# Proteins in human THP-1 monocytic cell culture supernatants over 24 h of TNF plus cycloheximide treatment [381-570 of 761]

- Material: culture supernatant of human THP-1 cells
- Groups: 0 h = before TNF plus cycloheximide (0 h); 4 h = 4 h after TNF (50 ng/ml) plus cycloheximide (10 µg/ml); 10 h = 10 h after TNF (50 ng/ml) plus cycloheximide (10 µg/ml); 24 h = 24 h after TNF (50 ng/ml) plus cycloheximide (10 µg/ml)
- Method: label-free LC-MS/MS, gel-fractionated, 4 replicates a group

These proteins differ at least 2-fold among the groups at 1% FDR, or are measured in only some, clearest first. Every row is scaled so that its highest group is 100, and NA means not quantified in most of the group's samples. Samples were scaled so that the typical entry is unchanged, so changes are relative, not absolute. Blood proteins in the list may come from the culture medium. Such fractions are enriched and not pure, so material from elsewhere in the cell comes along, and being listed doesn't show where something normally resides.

- PMPCB (Mitochondrial-processing peptidase subunit beta); 0 h = 100, 4 h = 51, 10 h = 89, 24 h = 22
- EEA1 (Early endosome antigen 1); 0 h = 29, 4 h = 68, 10 h = 82, 24 h = 100
- FASN (Fatty acid synthase); 0 h = 49, 4 h = 47, 10 h = 54, 24 h = 100
- HEBP1 (Heme-binding protein 1); 0 h = 36, 4 h = 92, 10 h = 100, 24 h = 74
- KHSRP (Far upstream element-binding protein 2); 0 h = 100, 4 h = 37, 10 h = 48, 24 h = 65
- HSP90B1 (Endoplasmin); 0 h = 100, 4 h = 81, 10 h = 94, 24 h = 37
- G3BP1 (Ras GTPase-activating protein-binding protein 1); 0 h = 43, 4 h = 46, 10 h = 51, 24 h = 100
- DPP9 (Dipeptidyl peptidase 9); 0 h = 64, 4 h = 39, 10 h = 100, 24 h = 25
- ARPC1B (Actin-related protein 2/3 complex subunit 1B); 0 h = 36, 4 h = 85, 10 h = 100, 24 h = 29
- CSE1L (Exportin-2); 0 h = 100, 4 h = 76, 10 h = 74, 24 h = 41
- SF3A3 (Splicing factor 3A subunit 3); 0 h = 23, 4 h = 38, 10 h = 72, 24 h = 100
- PGM2 (Phosphopentomutase); 0 h = 51, 4 h = 45, 10 h = 44, 24 h = 100
- AARS2 (Alanine--tRNA ligase, mitochondrial); 0 h = 54, 4 h = 100, 10 h = 31, 24 h = NA
- NARS1 (Asparagine--tRNA ligase, cytoplasmic); 0 h = 21, 4 h = 52, 10 h = 100, 24 h = 68
- THOC2 (THO complex subunit 2); 0 h = 30, 4 h = 22, 10 h = 86, 24 h = 100
- LMNA (Prelamin-A/C); 0 h = 42, 4 h = 44, 10 h = 65, 24 h = 100
- LMNB2 (Lamin-B2); 0 h = 32, 4 h = 49, 10 h = 100, 24 h = 92
- SEC24D (Protein transport protein Sec24D); 0 h = 74, 4 h = 100, 10 h = 74, 24 h = 26
- ERLIN1 (Erlin-1); 0 h = 29, 4 h = 100, 10 h = 62, 24 h = 54
- ERP44 (Endoplasmic reticulum resident protein 44); 0 h = 100, 4 h = 65, 10 h = 54, 24 h = 29
- CPPED1 (Serine/threonine-protein phosphatase CPPED1); 0 h = NA, 4 h = 83, 10 h = 100, 24 h = 30
- C3 (Complement C3); 0 h = 100, 4 h = 58, 10 h = 39, 24 h = 42
- CTSS (Cathepsin S); 0 h = 75, 4 h = 88, 10 h = 100, 24 h = 35
- RAB5C (Ras-related protein Rab-5C); 0 h = 34, 4 h = 100, 10 h = 84, 24 h = 56
- BPNT1 (3'(2'),5'-bisphosphate nucleotidase 1); 0 h = 23, 4 h = 63, 10 h = 100, 24 h = 37
- HDLBP (Vigilin); 0 h = 54, 4 h = 100, 10 h = 38, 24 h = 39
- FSCN1 (Fascin); 0 h = 38, 4 h = 64, 10 h = 100, 24 h = 41
- FUBP1 (Far upstream element-binding protein 1); 0 h = 29, 4 h = 34, 10 h = 71, 24 h = 100
- APRT (Adenine phosphoribosyltransferase); 0 h = 100, 4 h = 75, 10 h = 60, 24 h = 42
- UBA6 (Ubiquitin-like modifier-activating enzyme 6); 0 h = 51, 4 h = 94, 10 h = 100, 24 h = 35
- EXOSC8 (Exosome complex component RRP43); 0 h = 57, 4 h = 40, 10 h = 35, 24 h = 100
- LYZ (Lysozyme C); 0 h = 100, 4 h = 43, 10 h = 38, 24 h = 32
- EIF5 (Eukaryotic translation initiation factor 5); 0 h = 34, 4 h = 57, 10 h = 84, 24 h = 100
- AP1B1 (AP-1 complex subunit beta-1); 0 h = 46, 4 h = 56, 10 h = 41, 24 h = 100
- GTSF1 (Gametocyte-specific factor 1); 0 h = 100, 4 h = 92, 10 h = 90, 24 h = 31
- IPO5 (Importin-5); 0 h = 47, 4 h = 51, 10 h = 49, 24 h = 100
- RPL27 (Large ribosomal subunit protein eL27); 0 h = 22, 4 h = 57, 10 h = 100, 24 h = 22
- PSMA6 (Proteasome subunit alpha type-6); 0 h = 64, 4 h = 91, 10 h = 100, 24 h = 26
- ACAA2 (3-ketoacyl-CoA thiolase, mitochondrial); 0 h = 100, 4 h = 84, 10 h = 68, 24 h = 39
- PSAT1 (Phosphoserine aminotransferase); 0 h = 25, 4 h = 53, 10 h = 100, 24 h = 36
- RPRD1B (Regulation of nuclear pre-mRNA domain-containing protein 1B); 0 h = 35, 4 h = 34, 10 h = 58, 24 h = 100
- ADRM1 (Proteasomal ubiquitin receptor ADRM1); 0 h = 100, 4 h = 62, 10 h = 76, 24 h = 35
- DDB1 (DNA damage-binding protein 1); 0 h = 48, 4 h = 49, 10 h = 59, 24 h = 100
- EIF4A3 (Eukaryotic initiation factor 4A-III); 0 h = 100, 4 h = 62, 10 h = 46, 24 h = 31
- HNRNPC (Heterogeneous nuclear ribonucleoproteins C1/C2); 0 h = 100, 4 h = 47, 10 h = 40, 24 h = 100
- CHD4 (Chromodomain-helicase-DNA-binding protein 4); 0 h = 43, 4 h = 35, 10 h = 56, 24 h = 100
- NAA50 (N-alpha-acetyltransferase 50); 0 h = 30, 4 h = 67, 10 h = 100, 24 h = 63
- COPB2 (Coatomer subunit beta'); 0 h = 69, 4 h = 37, 10 h = 100, 24 h = 40
- TK1 (Thymidine kinase, cytosolic); 0 h = 100, 4 h = NA, 10 h = NA, 24 h = 26
- POLE3 (DNA polymerase epsilon subunit 3); 0 h = 100, 4 h = 45, 10 h = 37, 24 h = 70
- NOP10 (H/ACA ribonucleoprotein complex subunit 3); 0 h = 52, 4 h = 24, 10 h = NA, 24 h = 100
- HDDC2 (5'-deoxynucleotidase HDDC2); 0 h = 100, 4 h = 71, 10 h = NA, 24 h = 28
- FH (Fumarate hydratase, mitochondrial); 0 h = 100, 4 h = 44, 10 h = 31, 24 h = 25
- DIP2B (Disco-interacting protein 2 homolog B); 0 h = 26, 4 h = 100, 10 h = 40, 24 h = 48
- PPP5C (Serine/threonine-protein phosphatase 5); 0 h = 47, 4 h = 41, 10 h = 45, 24 h = 100
- CIAO2B (Cytosolic iron-sulfur assembly component 2B); 0 h = 100, 4 h = 71, 10 h = 36, 24 h = 36
- GCDH (Glutaryl-CoA dehydrogenase, mitochondrial); 0 h = 100, 4 h = 83, 10 h = 60, 24 h = 25
- EEF2 (Elongation factor 2); 0 h = 75, 4 h = 41, 10 h = 100, 24 h = 36
- LRPAP1 (Alpha-2-macroglobulin receptor-associated protein); 0 h = 42, 4 h = 89, 10 h = 100, 24 h = 24
- DSP (Desmoplakin); 0 h = 100, 4 h = 39, 10 h = 24, 24 h = 25
- IPO7 (Importin-7); 0 h = 49, 4 h = 55, 10 h = 51, 24 h = 100
- PTPN23 (Tyrosine-protein phosphatase non-receptor type 23); 0 h = 66, 4 h = 29, 10 h = 47, 24 h = 100
- UBE3A (Ubiquitin-protein ligase E3A); 0 h = 100, 4 h = 33, 10 h = 86, 24 h = 38
- SNRNP70 (U1 small nuclear ribonucleoprotein 70 kDa); 0 h = 35, 4 h = 44, 10 h = 100, 24 h = 95
- VDAC2 (Non-selective voltage-gated ion channel VDAC2); 0 h = 25, 4 h = 87, 10 h = 100, 24 h = 79
- HSPG2 (Basement membrane-specific heparan sulfate proteoglycan core protein); 0 h = 100, 4 h = 73, 10 h = 32, 24 h = 35
- SLC16A1 (Monocarboxylate transporter 1); 0 h = 28, 4 h = 89, 10 h = 100, 24 h = 40
- NUDC (Nuclear migration protein nudC); 0 h = 32, 4 h = 43, 10 h = 100, 24 h = 34
- PA2G4 (Proliferation-associated protein 2G4); 0 h = 100, 4 h = 43, 10 h = 39, 24 h = 30
- LARP1 (La-related protein 1); 0 h = 23, 4 h = 100, 10 h = 55, 24 h = 85
- ELOB (Elongin-B); 0 h = 43, 4 h = 48, 10 h = 100, 24 h = 33
- MAP2K1 (Dual specificity mitogen-activated protein kinase kinase 1); 0 h = 100, 4 h = 78, 10 h = NA, 24 h = 27
- RAB1A (Ras-related protein Rab-1A); 0 h = 32, 4 h = 93, 10 h = 97, 24 h = 100
- KARS1 (Lysine--tRNA ligase); 0 h = 32, 4 h = 38, 10 h = 72, 24 h = 100
- WDR12 (Ribosome biogenesis protein WDR12); 0 h = 90, 4 h = 26, 10 h = 42, 24 h = 100
- POLR2H (DNA-directed RNA polymerases I, II, and III subunit RPABC3); 0 h = 100, 4 h = 66, 10 h = 43, 24 h = 74
- THBS1 (Thrombospondin-1); 0 h = 100, 4 h = 61, 10 h = NA, 24 h = 28
- OAT (Ornithine aminotransferase, mitochondrial); 0 h = 100, 4 h = 55, 10 h = 35, 24 h = 31
- RPS3A (Small ribosomal subunit protein eS1); 0 h = 26, 4 h = 66, 10 h = 100, 24 h = 32
- MANBA (Beta-mannosidase); 0 h = 100, 4 h = 73, 10 h = 35, 24 h = 54
- SPCS2 (Signal peptidase complex subunit 2); 0 h = NA, 4 h = 100, 10 h = 98, 24 h = 31
- PLEC (Plectin); 0 h = 27, 4 h = 48, 10 h = 26, 24 h = 100
- HLA-H (Putative HLA class I histocompatibility antigen, alpha chain H); 0 h = 51, 4 h = 83, 10 h = 100, 24 h = 33
- SSH2 (Protein phosphatase Slingshot homolog 2); 0 h = 100, 4 h = 46, 10 h = 30, 24 h = 35
- CARS1 (Cysteine--tRNA ligase, cytoplasmic); 0 h = 28, 4 h = 32, 10 h = 100, 24 h = 78
- PTP4A1 (Protein tyrosine phosphatase type IVA 1); 0 h = NA, 4 h = 64, 10 h = 100, 24 h = 30
- NCAPD2 (Condensin complex subunit 1); 0 h = 77, 4 h = 100, 10 h = 42, 24 h = 29
- AKR1A1 (Aldo-keto reductase family 1 member A1); 0 h = 100, 4 h = 73, 10 h = 47, 24 h = 54
- RANBP1 (Ran-specific GTPase-activating protein); 0 h = 100, 4 h = 80, 10 h = 65, 24 h = 43
- INPP5D (Phosphatidylinositol 3,4,5-trisphosphate 5-phosphatase 1); 0 h = 47, 4 h = 97, 10 h = 100, 24 h = 37
- MAT2A (S-adenosylmethionine synthase isoform type-2); 0 h = 100, 4 h = 51, 10 h = 66, 24 h = 33
- CORO1C (Coronin-1C); 0 h = 45, 4 h = 51, 10 h = 38, 24 h = 100
- NCCRP1 (F-box only protein 50); 0 h = 100, 4 h = NA, 10 h = 29, 24 h = 31
- UPF1 (Regulator of nonsense transcripts 1); 0 h = 48, 4 h = 98, 10 h = 100, 24 h = 37
- PDAP1 (28 kDa heat- and acid-stable phosphoprotein); 0 h = 100, 4 h = 28, 10 h = NA, 24 h = 27
- LMNB1 (Lamin-B1); 0 h = 51, 4 h = 46, 10 h = 83, 24 h = 100
- NUP43 (Nucleoporin Nup43); 0 h = 100, 4 h = 53, 10 h = 36, 24 h = 62
- DNAJC17 (DnaJ homolog subfamily C member 17); 0 h = 40, 4 h = 32, 10 h = 54, 24 h = 100
- IWS1 (Protein IWS1 homolog); 0 h = NA, 4 h = 27, 10 h = NA, 24 h = 100
- CTPS1 (CTP synthase 1); 0 h = 34, 4 h = 77, 10 h = 100, 24 h = 56
- USP7 (Ubiquitin carboxyl-terminal hydrolase 7); 0 h = 61, 4 h = 40, 10 h = 49, 24 h = 100
- STATH (Statherin); 0 h = NA, 4 h = 100, 10 h = NA, 24 h = 25
- RAP2B (Ras-related protein Rap-2b); 0 h = 43, 4 h = 100, 10 h = 99, 24 h = 59
- PLEK (Pleckstrin); 0 h = 100, 4 h = 68, 10 h = 42, 24 h = 58
- TAOK3 (Serine/threonine-protein kinase TAO3); 0 h = 34, 4 h = 100, 10 h = 78, 24 h = 44
- HMGB3 (High mobility group protein B3); 0 h = 100, 4 h = 66, 10 h = 73, 24 h = 38
- GOLM1 (Golgi membrane protein 1); 0 h = 100, 4 h = 50, 10 h = 29, 24 h = 47
- SRP19 (Signal recognition particle 19 kDa protein); 0 h = 100, 4 h = 87, 10 h = 58, 24 h = 41
- SMARCB1 (SWI/SNF-related matrix-associated actin-dependent regulator of chromatin subfamily B member 1); 0 h = 94, 4 h = 38, 10 h = 32, 24 h = 100
- ANP32E (Acidic leucine-rich nuclear phosphoprotein 32 family member E); 0 h = 100, 4 h = 58, 10 h = 46, 24 h = 46
- ARHGAP4 (Rho GTPase-activating protein 4); 0 h = 100, 4 h = 54, 10 h = 29, 24 h = NA
- ECM1 (Extracellular matrix protein 1); 0 h = 100, 4 h = 34, 10 h = 31, 24 h = 28
- TXNL1 (Thioredoxin-like protein 1); 0 h = 100, 4 h = 62, 10 h = 45, 24 h = 69
- XRCC6 (X-ray repair cross-complementing protein 6); 0 h = 75, 4 h = 44, 10 h = 53, 24 h = 100
- RAB23 (Ras-related protein Rab-23); 0 h = NA, 4 h = 100, 10 h = NA, 24 h = 30
- ILF3 (Interleukin enhancer-binding factor 3); 0 h = 73, 4 h = 38, 10 h = 100, 24 h = 95
- ANKFY1 (Rabankyrin-5); 0 h = 39, 4 h = 100, 10 h = 33, 24 h = 51
- COPS5 (COP9 signalosome complex subunit 5); 0 h = 31, 4 h = 79, 10 h = 100, 24 h = 80
- NUP50 (Nuclear pore complex protein Nup50); 0 h = 32, 4 h = 52, 10 h = 64, 24 h = 100
- DOCK8 (Dedicator of cytokinesis protein 8); 0 h = 26, 4 h = 100, 10 h = 51, 24 h = 47
- SEC13 (Protein SEC13 homolog); 0 h = 100, 4 h = 63, 10 h = 37, 24 h = 53
- TGOLN2 (Trans-Golgi network integral membrane protein 2); 0 h = 29, 4 h = 47, 10 h = 100, 24 h = 34
- NONO (Non-POU domain-containing octamer-binding protein); 0 h = 53, 4 h = 40, 10 h = 64, 24 h = 100
- ZYX (Zyxin); 0 h = 30, 4 h = 92, 10 h = 100, 24 h = 78
- SF3B1 (Splicing factor 3B subunit 1); 0 h = 84, 4 h = 39, 10 h = 92, 24 h = 100
- PSPH (Phosphoserine phosphatase); 0 h = 50, 4 h = 31, 10 h = 40, 24 h = 100
- SMAP1 (Stromal membrane-associated protein 1); 0 h = 32, 4 h = 52, 10 h = 45, 24 h = 100
- CLASP1 (CLIP-associating protein 1); 0 h = 35, 4 h = 39, 10 h = 34, 24 h = 100
- BIN2 (Bridging integrator 2); 0 h = 49, 4 h = 28, 10 h = 48, 24 h = 100
- AGFG1 (Arf-GAP domain and FG repeat-containing protein 1); 0 h = 35, 4 h = 88, 10 h = 100, 24 h = 63
- RTN3 (Reticulon-3); 0 h = NA, 4 h = 76, 10 h = 100, 24 h = 27
- GLYR1 (Cytokine-like nuclear factor N-PAC); 0 h = 42, 4 h = NA, 10 h = 35, 24 h = 100
- LARS2 (Leucine--tRNA ligase, mitochondrial); 0 h = 100, 4 h = 72, 10 h = 85, 24 h = 27
- SNRPD1 (Small nuclear ribonucleoprotein Sm D1); 0 h = 51, 4 h = 40, 10 h = 52, 24 h = 100
- SDHB (Succinate dehydrogenase [ubiquinone] iron-sulfur subunit, mitochondrial); 0 h = 83, 4 h = 73, 10 h = 100, 24 h = 34
- RACK1 (Small ribosomal subunit protein RACK1); 0 h = 54, 4 h = 75, 10 h = 100, 24 h = 37
- SLC29A1 (Equilibrative nucleoside transporter 1); 0 h = NA, 4 h = NA, 10 h = 100, 24 h = 36
- AP2B1 (AP-2 complex subunit beta); 0 h = 34, 4 h = 61, 10 h = 84, 24 h = 100
- IMPDH2 (Inosine-5'-monophosphate dehydrogenase 2); 0 h = 56, 4 h = 100, 10 h = 82, 24 h = 40
- GPS1 (COP9 signalosome complex subunit 1); 0 h = 40, 4 h = 39, 10 h = 35, 24 h = 100
- CTSL (Procathepsin L); 0 h = 100, 4 h = 63, 10 h = NA, 24 h = 37
- HACD3 (Very-long-chain (3R)-3-hydroxyacyl-CoA dehydratase 3); 0 h = NA, 4 h = 42, 10 h = 38, 24 h = 100
- CUL5 (Cullin-5); 0 h = NA, 4 h = 32, 10 h = 31, 24 h = 100
- HNRNPR (Heterogeneous nuclear ribonucleoprotein R); 0 h = 100, 4 h = 49, 10 h = 44, 24 h = 83
- YBX3 (Y-box-binding protein 3); 0 h = 100, 4 h = 92, 10 h = 84, 24 h = 38
- HAT1 (Histone acetyltransferase type B catalytic subunit); 0 h = 100, 4 h = 37, 10 h = 32, 24 h = 32
- PGM1 (Phosphoglucomutase-1); 0 h = 49, 4 h = 45, 10 h = 55, 24 h = 100
- DAD1 (Dolichyl-diphosphooligosaccharide--protein glycosyltransferase subunit DAD1); 0 h = 36, 4 h = 100, 10 h = 79, 24 h = 98
- MARCKS (Myristoylated alanine-rich C-kinase substrate); 0 h = 34, 4 h = 49, 10 h = 100, 24 h = 54
- AZGP1 (Zinc-alpha-2-glycoprotein); 0 h = 100, 4 h = 48, 10 h = 31, 24 h = 32
- PYGL (Glycogen phosphorylase, liver form); 0 h = 82, 4 h = 38, 10 h = 100, 24 h = 38
- CEBPG (CCAAT/enhancer-binding protein gamma); 0 h = 100, 4 h = 71, 10 h = 57, 24 h = 30
- CAPN1 (Calpain-1 catalytic subunit); 0 h = 42, 4 h = 44, 10 h = 40, 24 h = 100
- KTN1 (Kinectin); 0 h = 45, 4 h = 93, 10 h = 100, 24 h = 68
- SNRPA1 (U2 small nuclear ribonucleoprotein A'); 0 h = 100, 4 h = 41, 10 h = 45, 24 h = 70
- ATXN2L (Ataxin-2-like protein); 0 h = 30, 4 h = 59, 10 h = 100, 24 h = 48
- GSDMA (Gasdermin-A); 0 h = 100, 4 h = 80, 10 h = 66, 24 h = 29
- THOP1 (Thimet oligopeptidase); 0 h = 50, 4 h = 34, 10 h = 42, 24 h = 100
- TP53RK (EKC/KEOPS complex subunit TP53RK); 0 h = 100, 4 h = 61, 10 h = 55, 24 h = 39
- LSM2 (U6 snRNA-associated Sm-like protein LSm2); 0 h = 100, 4 h = 64, 10 h = 44, 24 h = 79
- RPL5 (Large ribosomal subunit protein uL18); 0 h = 89, 4 h = 100, 10 h = 100, 24 h = 48
- PTGES3 (Prostaglandin E synthase 3); 0 h = 93, 4 h = 100, 10 h = 55, 24 h = 45
- NRP2 (Neuropilin-2); 0 h = 100, 4 h = 82, 10 h = NA, 24 h = 29
- RBMX (RNA-binding motif protein, X chromosome); 0 h = 55, 4 h = 46, 10 h = 65, 24 h = 100
- CHMP4B (Charged multivesicular body protein 4b); 0 h = 81, 4 h = 95, 10 h = 100, 24 h = 36
- MAP1B (Microtubule-associated protein 1B); 0 h = 60, 4 h = 42, 10 h = 34, 24 h = 100
- VIRMA (Protein virilizer homolog); 0 h = 41, 4 h = 29, 10 h = 39, 24 h = 100
- TUBA4A (Tubulin alpha-4A chain); 0 h = 100, 4 h = 56, 10 h = 35, 24 h = 37
- LAIR1 (Leukocyte-associated immunoglobulin-like receptor 1); 0 h = NA, 4 h = 65, 10 h = 100, 24 h = 20
- S100A4 (Protein S100-A4); 0 h = NA, 4 h = 46, 10 h = 100, 24 h = NA
- SRSF1 (Serine/arginine-rich splicing factor 1); 0 h = 42, 4 h = 43, 10 h = 100, 24 h = 99
- COL6A1 (Collagen alpha-1(VI) chain); 0 h = 87, 4 h = 100, 10 h = 36, 24 h = 35
- ABRACL (Costars family protein ABRACL); 0 h = 49, 4 h = 43, 10 h = 45, 24 h = 100
- CDK5 (Cyclin-dependent kinase 5); 0 h = 91, 4 h = 100, 10 h = 53, 24 h = 29
- SLK (STE20-like serine/threonine-protein kinase); 0 h = 38, 4 h = 100, 10 h = NA, 24 h = 32
- WDFY1 (WD repeat and FYVE domain-containing protein 1); 0 h = 41, 4 h = 90, 10 h = 100, 24 h = 32
- DIAPH1 (Protein diaphanous homolog 1); 0 h = 40, 4 h = 73, 10 h = 61, 24 h = 100
- FKBP3 (Peptidyl-prolyl cis-trans isomerase FKBP3); 0 h = NA, 4 h = 67, 10 h = 100, 24 h = 30
- DYNLL1 (Dynein light chain 1, cytoplasmic); 0 h = 61, 4 h = 100, 10 h = 77, 24 h = 40
- H3C15 (Histone H3.2); 0 h = 34, 4 h = 60, 10 h = 68, 24 h = 100
- RNH1 (Ribonuclease inhibitor); 0 h = 100, 4 h = 61, 10 h = 50, 24 h = 32
- MATR3 (Matrin-3); 0 h = 52, 4 h = 42, 10 h = 48, 24 h = 100
- COPG1 (Coatomer subunit gamma-1); 0 h = 52, 4 h = 39, 10 h = 56, 24 h = 100
- SF3B4 (Splicing factor 3B subunit 4); 0 h = 65, 4 h = 40, 10 h = 46, 24 h = 100
- SARS1 (Serine--tRNA ligase, cytoplasmic); 0 h = NA, 4 h = 31, 10 h = 100, 24 h = NA
- PITPNB (Phosphatidylinositol transfer protein beta isoform); 0 h = 41, 4 h = 98, 10 h = 98, 24 h = 100
- SMAP2 (Stromal membrane-associated protein 2); 0 h = 38, 4 h = 65, 10 h = 84, 24 h = 100
- TRA2B (Transformer-2 protein homolog beta); 0 h = 71, 4 h = 47, 10 h = 45, 24 h = 100
- WDR1 (WD repeat-containing protein 1); 0 h = 43, 4 h = 70, 10 h = 100, 24 h = 72
- ATP6V1B2 (V-type proton ATPase subunit B, brain isoform); 0 h = 31, 4 h = 61, 10 h = 100, 24 h = 82